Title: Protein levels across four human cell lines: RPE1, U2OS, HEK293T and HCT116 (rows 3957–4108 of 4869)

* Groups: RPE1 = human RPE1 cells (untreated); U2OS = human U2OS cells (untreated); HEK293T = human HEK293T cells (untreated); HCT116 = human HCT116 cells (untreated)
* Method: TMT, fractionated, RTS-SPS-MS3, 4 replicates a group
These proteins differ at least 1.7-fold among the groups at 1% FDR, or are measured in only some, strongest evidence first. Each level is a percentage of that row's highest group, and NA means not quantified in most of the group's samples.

* WDR89 WD repeat-containing protein 89 [RPE1 = 51, U2OS = 100, HEK293T = 75, HCT116 = 85]
* PDLIM3 PDZ and LIM domain protein 3 [RPE1 = 49, U2OS = 100, HEK293T = 97, HCT116 = 59]
* MARK1 Serine/threonine-protein kinase MARK1 [RPE1 = 40, U2OS = 55, HEK293T = 100, HCT116 = 64]
* ANAPC10 Anaphase-promoting complex subunit 10 [RPE1 = 65, U2OS = 50, HEK293T = 100, HCT116 = 80]
* MED12 Mediator of RNA polymerase II transcription subunit 12 [RPE1 = 56, U2OS = 83, HEK293T = 67, HCT116 = 100]
* OSTF1 Osteoclast-stimulating factor 1 [RPE1 = 100, U2OS = 56, HEK293T = 73, HCT116 = 56]
* CCNA2 Cyclin-A2 [RPE1 = 52, U2OS = 52, HEK293T = 100, HCT116 = 75]
* HSD17B4 Peroxisomal multifunctional enzyme type 2 [RPE1 = 57, U2OS = 55, HEK293T = 100, HCT116 = 71]
* PPP1R14B Protein phosphatase 1 regulatory subunit 14B [RPE1 = 100, U2OS = 52, HEK293T = 57, HCT116 = 59]
* IPO5 Importin-5 [RPE1 = 100, U2OS = 53, HEK293T = 87, HCT116 = 93]
* TLE3 Transducin-like enhancer protein 3 [RPE1 = 45, U2OS = 53, HEK293T = 100, HCT116 = 52]
* PRKAR2B cAMP-dependent protein kinase type II-beta regulatory subunit [RPE1 = 79, U2OS = 84, HEK293T = 100, HCT116 = 50]
* SMU1 WD40 repeat-containing protein SMU1 [RPE1 = 56, U2OS = 68, HEK293T = 100, HCT116 = 94]
* WDR73 Integrator complex assembly factor WDR73 [RPE1 = 39, U2OS = 34, HEK293T = 100, HCT116 = 41]
* UBE2J1 Ubiquitin-conjugating enzyme E2 J1 [RPE1 = 100, U2OS = 67, HEK293T = 74, HCT116 = 54]
* KIFBP KIF-binding protein [RPE1 = 100, U2OS = 55, HEK293T = 73, HCT116 = 64]
* TIPRL TIP41-like protein [RPE1 = 81, U2OS = 100, HEK293T = 94, HCT116 = 56]
* WWP1 NEDD4-like E3 ubiquitin-protein ligase WWP1 [RPE1 = 55, U2OS = 83, HEK293T = 83, HCT116 = 100]
* INTS6 Integrator complex subunit 6 [RPE1 = 65, U2OS = 56, HEK293T = 74, HCT116 = 100]
* IGF2R Cation-independent mannose-6-phosphate receptor [RPE1 = 100, U2OS = 77, HEK293T = 51, HCT116 = 56]
* RANBP1 Ran-specific GTPase-activating protein [RPE1 = 46, U2OS = 89, HEK293T = 100, HCT116 = 72]
* ENTPD5 Nucleoside diphosphate phosphatase ENTPD5 [RPE1 = 57, U2OS = 100, HEK293T = 49, HCT116 = 52]
* SAR1B Small COPII coat GTPase SAR1B [RPE1 = 100, U2OS = 77, HEK293T = 65, HCT116 = 56]
* C2CD2L Phospholipid transfer protein C2CD2L [RPE1 = 100, U2OS = 45, HEK293T = 76, HCT116 = 82]
* SRI Sorcin [RPE1 = 65, U2OS = 100, HEK293T = 66, HCT116 = 53]
* ULBP2 UL16-binding protein 2 [RPE1 = 55, U2OS = 100, HEK293T = 80, HCT116 = 86]
* OARD1 ADP-ribose glycohydrolase OARD1 [RPE1 = 62, U2OS = 100, HEK293T = 47, HCT116 = 68]
* TM9SF2 Transmembrane 9 superfamily member 2 [RPE1 = 100, U2OS = 51, HEK293T = 42, HCT116 = 82]
* PHF20L1 PHD finger protein 20-like protein 1 [RPE1 = 59, U2OS = 100, HEK293T = 56, HCT116 = 76]
* RAB2B Ras-related protein Rab-2B [RPE1 = 100, U2OS = 81, HEK293T = 53, HCT116 = 61]
* KPTN KICSTOR complex protein kaptin [RPE1 = 100, U2OS = 74, HEK293T = 98, HCT116 = 46]
* CCT8 T-complex protein 1 subunit theta [RPE1 = 57, U2OS = 91, HEK293T = 84, HCT116 = 100]
* VKORC1 Vitamin K epoxide reductase complex subunit 1 [RPE1 = 100, U2OS = 46, HEK293T = 61, HCT116 = 55]
* CCDC167 Coiled-coil domain-containing protein 167 [RPE1 = 61, U2OS = 85, HEK293T = 100, HCT116 = 49]
* ESCO1 N-acetyltransferase ESCO1 [RPE1 = 44, U2OS = 66, HEK293T = 100, HCT116 = 83]
* TENT4B Terminal nucleotidyltransferase 4B [RPE1 = 56, U2OS = 72, HEK293T = 61, HCT116 = 100]
* PRDX2 Peroxiredoxin-2 [RPE1 = 84, U2OS = 44, HEK293T = 100, HCT116 = 76]
* FARP2 FERM, ARHGEF and pleckstrin domain-containing protein 2 [RPE1 = 54, U2OS = 63, HEK293T = 100, HCT116 = 70]
* CPSF3 Cleavage and polyadenylation specificity factor subunit 3 [RPE1 = 58, U2OS = 82, HEK293T = 93, HCT116 = 100]
* TUBB2A Tubulin beta-2A chain [RPE1 = 84, U2OS = 100, HEK293T = 63, HCT116 = 55]
* MTARC2 Mitochondrial amidoxime reducing component 2 [RPE1 = 79, U2OS = 49, HEK293T = 83, HCT116 = 100]
* KSR1 Kinase suppressor of Ras 1 [RPE1 = 100, U2OS = 65, HEK293T = 53, HCT116 = 49]
* ZBTB1 Zinc finger and BTB domain-containing protein 1 [RPE1 = 85, U2OS = 100, HEK293T = 55, HCT116 = 71]
* TRIM68 E3 ubiquitin-protein ligase TRIM68 [RPE1 = 67, U2OS = 100, HEK293T = 64, HCT116 = 45]
* HCFC2 Host cell factor 2 [RPE1 = 100, U2OS = 69, HEK293T = 77, HCT116 = 46]
* SRA1 Steroid receptor RNA activator 1 [RPE1 = 100, U2OS = 50, HEK293T = 70, HCT116 = 77]
* GCA Grancalcin [RPE1 = 40, U2OS = 58, HEK293T = 100, HCT116 = 55]
* KLHL36 Kelch-like protein 36 [RPE1 = 49, U2OS = 60, HEK293T = 43, HCT116 = 100]
* NOP16 Nucleolar protein 16 [RPE1 = 50, U2OS = 71, HEK293T = 71, HCT116 = 100]
* SCAF4 SR-related and CTD-associated factor 4 [RPE1 = 68, U2OS = 51, HEK293T = 100, HCT116 = 52]
* STMN1 Stathmin [RPE1 = 100, U2OS = 80, HEK293T = 45, HCT116 = 63]
* RAE1 mRNA export factor RAE1 [RPE1 = 49, U2OS = 100, HEK293T = 34, HCT116 = 34]
* ATOX1 Copper transport protein ATOX1 [RPE1 = 54, U2OS = 100, HEK293T = 46, HCT116 = 45]
* TMX1 Thioredoxin-related transmembrane protein 1 [RPE1 = 54, U2OS = 100, HEK293T = 63, HCT116 = 64]
* ELL RNA polymerase II elongation factor ELL [RPE1 = 49, U2OS = 55, HEK293T = 71, HCT116 = 100]
* CCDC90B Coiled-coil domain-containing protein 90B, mitochondrial [RPE1 = 100, U2OS = 90, HEK293T = 54, HCT116 = 61]
* DNAJC16 DnaJ homolog subfamily C member 16 [RPE1 = 97, U2OS = 63, HEK293T = 57, HCT116 = 100]
* SMNDC1 Survival of motor neuron-related-splicing factor 30 [RPE1 = 41, U2OS = 62, HEK293T = 80, HCT116 = 100]
* USP8 Ubiquitin carboxyl-terminal hydrolase 8 [RPE1 = 94, U2OS = 68, HEK293T = 55, HCT116 = 100]
* GMFB Glia maturation factor beta [RPE1 = 100, U2OS = 71, HEK293T = 44, HCT116 = 34]
* TPMT Thiopurine S-methyltransferase [RPE1 = 94, U2OS = 54, HEK293T = 100, HCT116 = 59]
* MEN1 Menin [RPE1 = 51, U2OS = 73, HEK293T = 100, HCT116 = 78]
* FAM210B Protein FAM210B, mitochondrial [RPE1 = 42, U2OS = 100, HEK293T = 72, HCT116 = 36]
* RIC1 Guanine nucleotide exchange factor subunit RIC1 [RPE1 = 81, U2OS = 100, HEK293T = 41, HCT116 = 58]
* NUCB2 Nucleobindin-2 [RPE1 = 100, U2OS = 56, HEK293T = 50, HCT116 = 37]
* ABL2 Tyrosine-protein kinase ABL2 [RPE1 = 62, U2OS = 87, HEK293T = 100, HCT116 = 55]
* DHRS4L1 Putative dehydrogenase/reductase SDR family member 4-like 1 [RPE1 = 53, U2OS = 100, HEK293T = 47, HCT116 = 39]
* DNTTIP2 Deoxynucleotidyltransferase terminal-interacting protein 2 [RPE1 = 53, U2OS = 74, HEK293T = 70, HCT116 = 100]
* ADAM17 Disintegrin and metalloproteinase domain-containing protein 17 [RPE1 = 87, U2OS = 100, HEK293T = 55, HCT116 = 86]
* THEM6 Protein THEM6 [RPE1 = 75, U2OS = 51, HEK293T = 100, HCT116 = 83]
* BPTF Nucleosome-remodeling factor subunit BPTF [RPE1 = 56, U2OS = 69, HEK293T = 100, HCT116 = 86]
* ZNF845 Zinc finger protein 845 [RPE1 = 35, U2OS = 46, HEK293T = 42, HCT116 = 100]
* SUZ12 Polycomb protein SUZ12 [RPE1 = 64, U2OS = 56, HEK293T = 90, HCT116 = 100]
* CDKAL1 Threonylcarbamoyladenosine tRNA methylthiotransferase [RPE1 = 77, U2OS = 74, HEK293T = 100, HCT116 = 56]
* ZFAND2B AN1-type zinc finger protein 2B [RPE1 = 74, U2OS = 100, HEK293T = 50, HCT116 = 57]
* PAK1IP1 p21-activated protein kinase-interacting protein 1 [RPE1 = 54, U2OS = 60, HEK293T = 80, HCT116 = 100]
* TXNDC5 Thioredoxin domain-containing protein 5 [RPE1 = 100, U2OS = 66, HEK293T = 54, HCT116 = 87]
* PACSIN2 Protein kinase C and casein kinase substrate in neurons protein 2 [RPE1 = 93, U2OS = 100, HEK293T = 53, HCT116 = 60]
* KAT7 Histone acetyltransferase KAT7 [RPE1 = 56, U2OS = 94, HEK293T = 90, HCT116 = 100]
* HADH Hydroxyacyl-coenzyme A dehydrogenase, mitochondrial [RPE1 = 100, U2OS = 58, HEK293T = 96, HCT116 = 47]
* YJU2 Splicing factor YJU2 [RPE1 = 53, U2OS = 66, HEK293T = 87, HCT116 = 100]
* RPE Ribulose-phosphate 3-epimerase [RPE1 = 61, U2OS = 100, HEK293T = 37, HCT116 = 44]
* NOP2 28S rRNA (cytosine(4447)-C(5))-methyltransferase [RPE1 = 53, U2OS = 53, HEK293T = 81, HCT116 = 100]
* PRKACA cAMP-dependent protein kinase catalytic subunit alpha [RPE1 = 100, U2OS = 55, HEK293T = 88, HCT116 = 81]
* DLAT Dihydrolipoyllysine-residue acetyltransferase component of pyruvate dehydrogenase complex, mitochondrial [RPE1 = 54, U2OS = 100, HEK293T = 99, HCT116 = 89]
* HAUS7 HAUS augmin-like complex subunit 7 [RPE1 = 53, U2OS = 48, HEK293T = 100, HCT116 = 73]
* RAB12 Ras-related protein Rab-12 [RPE1 = 100, U2OS = 81, HEK293T = 52, HCT116 = 79]
* SLC25A5 ADP/ATP translocase 2 [RPE1 = 56, U2OS = 77, HEK293T = 100, HCT116 = 66]
* UNC13B Protein unc-13 homolog B [RPE1 = 61, U2OS = 56, HEK293T = 100, HCT116 = 70]
* RXRA Retinoic acid receptor RXR-alpha [RPE1 = 79, U2OS = 100, HEK293T = 52, HCT116 = 90]
* HAUS5 HAUS augmin-like complex subunit 5 [RPE1 = 63, U2OS = 56, HEK293T = 100, HCT116 = 93]
* VMP1 Vacuole membrane protein 1 [RPE1 = 52, U2OS = 100, HEK293T = 43, HCT116 = 68]
* RAB3IP Rab-3A-interacting protein [RPE1 = 43, U2OS = 44, HEK293T = 100, HCT116 = 66]
* HMGXB4 HMG domain-containing protein 4 [RPE1 = 71, U2OS = 49, HEK293T = 100, HCT116 = 47]
* KAT6A Histone acetyltransferase KAT6A [RPE1 = 52, U2OS = 54, HEK293T = 100, HCT116 = 65]
* TRAPPC10 Trafficking protein particle complex subunit 10 [RPE1 = 100, U2OS = 53, HEK293T = 93, HCT116 = 98]
* GNE Bifunctional UDP-N-acetylglucosamine 2-epimerase/N-acetylmannosamine kinase [RPE1 = 84, U2OS = 87, HEK293T = 100, HCT116 = 56]
* GNAI3 Guanine nucleotide-binding protein G(i) subunit alpha-3 [RPE1 = 54, U2OS = 100, HEK293T = 58, HCT116 = 63]
* EMC10 ER membrane protein complex subunit 10 [RPE1 = 70, U2OS = 100, HEK293T = 96, HCT116 = 52]
* TIA1 Cytotoxic granule associated RNA binding protein TIA1 [RPE1 = 56, U2OS = 76, HEK293T = 100, HCT116 = 58]
* MTCH1 Mitochondrial carrier homolog 1 [RPE1 = 73, U2OS = 100, HEK293T = 63, HCT116 = 55]
* RPUSD2 Pseudouridylate synthase RPUSD2 [RPE1 = 58, U2OS = 52, HEK293T = 65, HCT116 = 100]
* UXS1 UDP-glucuronic acid decarboxylase 1 [RPE1 = 92, U2OS = 100, HEK293T = 52, HCT116 = 85]
* NME3 Nucleoside diphosphate kinase 3 [RPE1 = 54, U2OS = 66, HEK293T = 87, HCT116 = 100]
* RPP14 Ribonuclease P protein subunit p14 [RPE1 = 44, U2OS = 79, HEK293T = 100, HCT116 = 80]
* CDK16 Cyclin-dependent kinase 16 [RPE1 = 100, U2OS = 70, HEK293T = 77, HCT116 = 54]
* CLCN5 H(+)/Cl(-) exchange transporter 5 [RPE1 = 45, U2OS = 78, HEK293T = 100, HCT116 = 80]
* TEX264 Testis-expressed protein 264 [RPE1 = 100, U2OS = 56, HEK293T = 92, HCT116 = 74]
* ZHX2 Zinc fingers and homeoboxes protein 2 [RPE1 = 96, U2OS = 85, HEK293T = 100, HCT116 = 48]
* ZWILCH Protein zwilch homolog [RPE1 = 99, U2OS = 100, HEK293T = 90, HCT116 = 54]
* PSEN1 Presenilin-1 [RPE1 = 72, U2OS = 100, HEK293T = 55, HCT116 = 46]
* SNTB2 Beta-2-syntrophin [RPE1 = 100, U2OS = 75, HEK293T = 55, HCT116 = 59]
* CRKL Crk-like protein [RPE1 = 56, U2OS = 100, HEK293T = 91, HCT116 = 60]
* NARS2 Asparaginyl-tRNA synthetase [RPE1 = 48, U2OS = 100, HEK293T = 80, HCT116 = 90]
* CUSTOS Protein CUSTOS [RPE1 = 52, U2OS = 61, HEK293T = 100, HCT116 = 78]
* GHDC GH3 domain-containing protein [RPE1 = 52, U2OS = 95, HEK293T = 100, HCT116 = 67]
* STRIP2 Striatin-interacting protein 2 [RPE1 = 100, U2OS = 52, HEK293T = 44, HCT116 = 49]
* EAPP E2F-associated phosphoprotein [RPE1 = 49, U2OS = 43, HEK293T = 86, HCT116 = 100]
* MBD3 Methyl-CpG-binding domain protein 3 [RPE1 = 51, U2OS = 60, HEK293T = 100, HCT116 = 62]
* PLEKHF2 Pleckstrin homology domain-containing family F member 2 [RPE1 = 100, U2OS = 53, HEK293T = 48, HCT116 = 73]
* STX3 Syntaxin-3 [RPE1 = 53, U2OS = 100, HEK293T = 48, HCT116 = 70]
* RAB1B Ras-related protein Rab-1B [RPE1 = 100, U2OS = 71, HEK293T = 55, HCT116 = 56]
* CSTB Cystatin-B [RPE1 = 95, U2OS = 53, HEK293T = 100, HCT116 = 83]
* RSL1D1 Ribosomal L1 domain-containing protein 1 [RPE1 = 50, U2OS = 84, HEK293T = 78, HCT116 = 100]
* CDC25B M-phase inducer phosphatase 2 [RPE1 = 77, U2OS = 72, HEK293T = 50, HCT116 = 100]
* CD58 Lymphocyte function-associated antigen 3 [RPE1 = 94, U2OS = 100, HEK293T = 42, HCT116 = 88]
* MINK1 Misshapen-like kinase 1 [RPE1 = 96, U2OS = 54, HEK293T = 68, HCT116 = 100]
* POLD3 DNA polymerase delta subunit 3 [RPE1 = 75, U2OS = 86, HEK293T = 100, HCT116 = 54]
* KLHL18 Kelch-like protein 18 [RPE1 = 46, U2OS = 100, HEK293T = 73, HCT116 = 80]
* PPIL4 Peptidyl-prolyl cis-trans isomerase-like 4 [RPE1 = 55, U2OS = 55, HEK293T = 100, HCT116 = 84]
* ARL6IP6 ADP-ribosylation factor-like protein 6-interacting protein 6 [RPE1 = 100, U2OS = 58, HEK293T = 36, HCT116 = 36]
* MAPK12 Mitogen-activated protein kinase 12 [RPE1 = 56, U2OS = 45, HEK293T = 60, HCT116 = 100]
* KIF4A Chromosome-associated kinesin KIF4A [RPE1 = 56, U2OS = 100, HEK293T = 68, HCT116 = 68]
* WDR74 WD repeat-containing protein 74 [RPE1 = 41, U2OS = 68, HEK293T = 36, HCT116 = 100]
* NIP7 60S ribosome subunit biogenesis protein NIP7 homolog [RPE1 = 49, U2OS = 52, HEK293T = 71, HCT116 = 100]
* BSG Basigin [RPE1 = 95, U2OS = 52, HEK293T = 72, HCT116 = 100]
* RABIF Guanine nucleotide exchange factor MSS4 [RPE1 = 100, U2OS = 87, HEK293T = 90, HCT116 = 42]
* KCMF1 E3 ubiquitin-protein ligase KCMF1 [RPE1 = 76, U2OS = 100, HEK293T = 46, HCT116 = 89]
* USP30 Ubiquitin carboxyl-terminal hydrolase 30 [RPE1 = 48, U2OS = 48, HEK293T = 100, HCT116 = 78]
* DCP1A mRNA-decapping enzyme 1A [RPE1 = 52, U2OS = 62, HEK293T = 100, HCT116 = 97]
* ZER1 Protein zer-1 homolog [RPE1 = 83, U2OS = 52, HEK293T = 100, HCT116 = 67]
* RAB22A Ras-related protein Rab-22A [RPE1 = 76, U2OS = 100, HEK293T = 49, HCT116 = 48]
* SLC41A3 Solute carrier family 41 member 3 [RPE1 = 100, U2OS = 68, HEK293T = 48, HCT116 = 51]
* YTHDF2 YTH domain-containing family protein 2 [RPE1 = 66, U2OS = 57, HEK293T = 100, HCT116 = 84]
* TPST1 Protein-tyrosine sulfotransferase 1 [RPE1 = 95, U2OS = 100, HEK293T = 55, HCT116 = 55]
* ZYG11B Protein zyg-11 homolog B [RPE1 = 62, U2OS = 56, HEK293T = 100, HCT116 = 72]
* DYNLT3 Dynein light chain Tctex-type 3 [RPE1 = 86, U2OS = 100, HEK293T = 47, HCT116 = 63]
* TRIM27 Zinc finger protein RFP [RPE1 = 61, U2OS = 55, HEK293T = 100, HCT116 = 83]
* PATL1 Protein PAT1 homolog 1 [RPE1 = 86, U2OS = 96, HEK293T = 100, HCT116 = 53]
* GLCE D-glucuronyl C5-epimerase [RPE1 = 78, U2OS = 100, HEK293T = 57, HCT116 = 78]
* KCTD18 BTB/POZ domain-containing protein KCTD18 [RPE1 = 100, U2OS = 52, HEK293T = 68, HCT116 = 60]
* PAK1 Serine/threonine-protein kinase PAK 1 [RPE1 = 80, U2OS = 100, HEK293T = 58, HCT116 = 67]